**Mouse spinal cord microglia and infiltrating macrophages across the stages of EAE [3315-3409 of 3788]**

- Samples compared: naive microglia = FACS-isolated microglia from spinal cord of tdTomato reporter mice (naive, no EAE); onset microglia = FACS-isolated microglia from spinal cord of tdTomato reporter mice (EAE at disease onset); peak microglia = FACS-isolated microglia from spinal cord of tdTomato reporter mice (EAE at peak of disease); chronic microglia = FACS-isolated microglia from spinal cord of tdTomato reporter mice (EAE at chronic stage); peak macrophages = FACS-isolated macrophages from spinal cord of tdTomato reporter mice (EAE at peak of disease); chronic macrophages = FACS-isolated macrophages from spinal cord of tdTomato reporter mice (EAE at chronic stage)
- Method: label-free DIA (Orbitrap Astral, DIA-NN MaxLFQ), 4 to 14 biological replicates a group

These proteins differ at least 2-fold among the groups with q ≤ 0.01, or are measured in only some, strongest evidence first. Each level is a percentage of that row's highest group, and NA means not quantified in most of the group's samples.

| gene name | protein | naive microglia | onset microglia | peak microglia | chronic microglia | peak macrophages | chronic macrophages |
| --- | --- | --- | --- | --- | --- | --- | --- |
| Snx12 | Sorting nexin-12 | 68 | 71 | 86 | 100 | 79 | 44 |
| Mbtps2 | Membrane-bound transcription factor site-2 protease | 49 | 100 | 75 | 90 | 44 | 51 |
| Plekhm2 | Pleckstrin homology domain-containing family M member 2 | 67 | 46 | 87 | 99 | 100 | 86 |
| Pltp | Phospholipid transfer protein | 61 | 54 | 51 | 44 | 93 | 100 |
| Apc | Adenomatous polyposis coli protein | 59 | 49 | 100 | 68 | 60 | 61 |
| Gapt | Protein GAPT | NA | NA | NA | NA | 34 | 100 |
| Scarb1 | Scavenger receptor class B member 1 | NA | NA | 45 | 39 | 90 | 100 |
| Syap1 | Synapse-associated protein 1 | 55 | 42 | 100 | 56 | 78 | 69 |
| Gstcd | Glutathione S-transferase C-terminal domain-containing protein | 45 | NA | 100 | 74 | 89 | 93 |
| Tsg101 | Tumor susceptibility gene 101 protein | 55 | 45 | 59 | 62 | 100 | 38 |
| Atg4a | Cysteine protease ATG4A | NA | NA | 43 | 40 | 100 | NA |
| Tpk1 | Thiamine pyrophosphokinase 1 | 60 | 100 | 44 | 94 | 74 | NA |
| Ctsk | Cathepsin K | NA | NA | NA | 38 | 100 | 90 |
| Ddb2 | DNA damage-binding protein 2 | 94 | 100 | 46 | 74 | 51 | 64 |
| Gas7 | Growth arrest-specific protein 7 | NA | NA | 59 | 33 | 100 | 44 |
| Abi1 | Abl interactor 1 | 58 | 48 | 54 | 49 | 100 | 68 |
| Gatad2a | Transcriptional repressor p66 alpha | 68 | 79 | 61 | 48 | 100 | 59 |
| Smndc1 | Survival of motor neuron-related-splicing factor 30 | 72 | 100 | 49 | 68 | 51 | 48 |
| Pcsk1n | ProSAAS | 100 | 83 | 38 | 52 | 25 | NA |
| Inpp5e | Phosphatidylinositol polyphosphate 5-phosphatase type IV | 41 | NA | 56 | 70 | 100 | 96 |
| Sephs2 | Selenide, water dikinase 2 | 45 | 55 | 39 | 83 | 100 | 52 |
| Endog | Endonuclease G, mitochondrial | 52 | 43 | 60 | 100 | 89 | 64 |
| Pex11g | Peroxisomal membrane protein 11C | 47 | NA | 47 | 44 | 34 | 100 |
| Hnrnpf | Heterogeneous nuclear ribonucleoprotein F | 91 | 100 | 56 | 58 | 49 | 63 |
| Gstk1 | Glutathione S-transferase kappa 1 | 98 | 100 | 80 | 91 | 54 | 49 |
| Kif20b | Kinesin-like protein KIF20B | NA | NA | 100 | 38 | 45 | 50 |
| Pole | DNA polymerase epsilon catalytic subunit A | NA | NA | 100 | NA | 53 | 43 |
| Crtap | Cartilage-associated protein | 40 | 51 | 100 | 63 | 64 | 48 |
| Fosl2 | Fos-related antigen 2 | NA | NA | 40 | NA | 100 | NA |
| Klhl15 | Kelch-like protein 15 | 100 | NA | NA | 42 | NA | NA |
| Sp2 | Transcription factor Sp2 | 82 | 100 | 45 | 43 | 77 | 52 |
| Casc3 | Protein CASC3 | 100 | 93 | 67 | 50 | 47 | 95 |
| Nab1 | NGFI-A-binding protein 1 | 41 | 36 | 53 | 48 | 100 | 46 |
| Tex261 | Protein TEX261 | 73 | 100 | 44 | 62 | 34 | 71 |
| Mdc1 | Mediator of DNA damage checkpoint protein 1 | 97 | 100 | 72 | 48 | 69 | 75 |
| Nudt16 | U8 snoRNA-decapping enzyme | 81 | 74 | 65 | 100 | 98 | 44 |
| Rxra | Retinoic acid receptor RXR-alpha | 76 | 100 | 62 | 97 | 49 | 56 |
| Agfg2 | Arf-GAP domain and FG repeat-containing protein 2 | NA | 34 | 37 | 41 | 100 | 46 |
| R3hdm2 | R3H domain-containing protein 2 | NA | NA | 38 | NA | 100 | NA |
| Psma5 | Proteasome subunit alpha type-5 | 69 | 71 | 81 | 62 | 47 | 100 |
| H2bc14 | Histone H2B type 1-M | 39 | 100 | 33 | 63 | 59 | 33 |
| Gstt1 | Glutathione S-transferase theta-1 | NA | NA | NA | 37 | 100 | NA |
| Sike1 | Suppressor of IKBKE 1 | 47 | NA | 38 | 30 | 100 | 41 |
| Pkd2 | Polycystin-2 | 93 | 85 | 90 | 100 | 49 | NA |
| Exosc3 | Exosome complex component RRP40 | 78 | 82 | 83 | 100 | 81 | 50 |
| Ubqln2 | Ubiquilin-2 | 66 | 82 | 36 | 65 | 73 | 100 |
| Sumo3 | Small ubiquitin-related modifier 3 | 78 | 83 | 58 | 54 | 46 | 100 |
| Txndc9 | Thioredoxin domain-containing protein 9 | 56 | 41 | 100 | 62 | 98 | 63 |
| Znf787 | Zinc finger protein 787 | 74 | 100 | 80 | 88 | 45 | NA |
| Hook2 | Protein Hook homolog 2 | 45 | NA | 94 | 57 | 100 | 67 |
| Cdk12 | Cyclin-dependent kinase 12 | 100 | 90 | 48 | 53 | 61 | 64 |
| Klc1 | Kinesin light chain 1 | 57 | 48 | 64 | 68 | 100 | 72 |
| Atp1a2 | Sodium/potassium-transporting ATPase subunit alpha-2 | 100 | 86 | 79 | 64 | 38 | 50 |
| Prkg1 | cGMP-dependent protein kinase 1 | 100 | 92 | 40 | 55 | NA | NA |
| Phf10 | PHD finger protein 10 | 67 | 100 | 51 | 47 | 52 | 54 |
| Htra1 | Serine protease HTRA1 | 100 | 92 | 69 | 81 | 45 | NA |
| Fkbp11 | Peptidyl-prolyl cis-trans isomerase FKBP11 | NA | NA | 39 | NA | 100 | NA |
| Mapre3 | Microtubule-associated protein RP/EB family member 3 | 100 | 73 | 58 | 76 | 43 | NA |
| Got1 | Aspartate aminotransferase, cytoplasmic | 60 | 48 | 56 | 83 | 100 | 59 |
| Dtx4 | E3 ubiquitin-protein ligase DTX4 | 100 | 36 | 39 | 49 | NA | NA |
| Hadhb | Trifunctional enzyme subunit beta, mitochondrial | 97 | 100 | 82 | 88 | 49 | 64 |
| Serpinf2 | Alpha-2-antiplasmin | NA | 74 | 36 | NA | 100 | NA |
| Kif1a | Kinesin-like protein KIF1A | NA | NA | 72 | 100 | 47 | NA |
| Iscu | Iron-sulfur cluster assembly enzyme ISCU | 79 | 60 | 65 | 100 | 73 | 49 |
| Atad5 | ATPase family AAA domain-containing protein 5 | NA | NA | 100 | 42 | 82 | NA |
| Vta1 | Vacuolar protein sorting-associated protein VTA1 homolog | 54 | 52 | 65 | 73 | 100 | 49 |
| Ebag9 | Receptor-binding cancer antigen expressed on SiSo cells | 79 | 79 | 34 | 47 | 73 | 100 |
| Ubiad1 | UbiA prenyltransferase domain-containing protein 1 | 35 | 53 | 100 | 35 | 63 | 86 |
| Nrp1 | Neuropilin-1 | 77 | 100 | 77 | 79 | 44 | 74 |
| Psmd14 | 26S proteasome non-ATPase regulatory subunit 14 | 46 | 51 | 59 | 72 | 100 | 47 |
| Eif4enif1 | Eukaryotic translation initiation factor 4E transporter | NA | 52 | 45 | 41 | 100 | 64 |
| Mtnd5 | NADH-ubiquinone oxidoreductase chain 5 | 85 | 93 | 95 | 100 | 50 | 74 |
| Atp13a2 | Polyamine-transporting ATPase 13A2 | 49 | 55 | 63 | 100 | 74 | 62 |
| Rasgrp1 | RAS guanyl-releasing protein 1 | NA | NA | 99 | 100 | 32 | NA |
| Creb1 | Cyclic AMP-responsive element-binding protein 1 | 69 | 100 | 48 | 63 | 64 | 38 |
| Sdf2 | Stromal cell-derived factor 2 | NA | 43 | 45 | 44 | 100 | NA |
| Gga1 | ADP-ribosylation factor-binding protein GGA1 | 42 | 42 | 55 | 51 | 100 | 56 |
| Lsm8 | U6 snRNA-associated Sm-like protein LSm8 | 63 | 62 | 91 | 98 | 100 | 38 |
| Lmna | Prelamin-A/C | 81 | 100 | 39 | 79 | 51 | 47 |
| Btbd9 | BTB/POZ domain-containing protein 9 | 41 | 52 | 90 | 83 | 100 | 79 |
| Eps15l1 | Epidermal growth factor receptor substrate 15-like 1 | 54 | 47 | 60 | 52 | 100 | 54 |
| Rpl37a | Large ribosomal subunit protein eL43 | 58 | 100 | 59 | 41 | 45 | 82 |
| Larp4 | La-related protein 4 | 54 | 43 | 95 | 80 | 100 | 67 |
| Ptp4a3 | Protein tyrosine phosphatase type IVA 3 | 82 | 100 | 72 | 89 | 42 | NA |
| Ifnar1 | Interferon alpha/beta receptor 1 | 51 | 65 | 69 | 49 | 71 | 100 |
| Selenbp1 | Methanethiol oxidase | 100 | 77 | 49 | 52 | 80 | 66 |
| Surf1 | Surfeit locus protein 1 | 49 | 58 | 75 | 76 | 100 | 46 |
| Lsm1 | U6 snRNA-associated Sm-like protein LSm1 | 38 | NA | 69 | 60 | 100 | 61 |
| Ube2k | Ubiquitin-conjugating enzyme E2 K | 38 | 38 | 54 | 60 | 100 | 47 |
| Cp | Ceruloplasmin | 48 | 53 | 100 | 27 | 65 | 44 |
| Tf | Serotransferrin | 57 | 100 | 57 | 47 | 29 | 39 |
| Hacd4 | Very-long-chain (3R)-3-hydroxyacyl-CoA dehydratase 4 | 52 | 47 | 100 | 86 | 95 | 60 |
| Cmpk1 | UMP-CMP kinase | 58 | 60 | 74 | 81 | 100 | 50 |
| Tex2 | Testis-expressed protein 2 | 66 | 48 | 100 | 79 | 91 | 91 |
| Spon1 | Spondin-1 | NA | 67 | 68 | 34 | 100 | NA |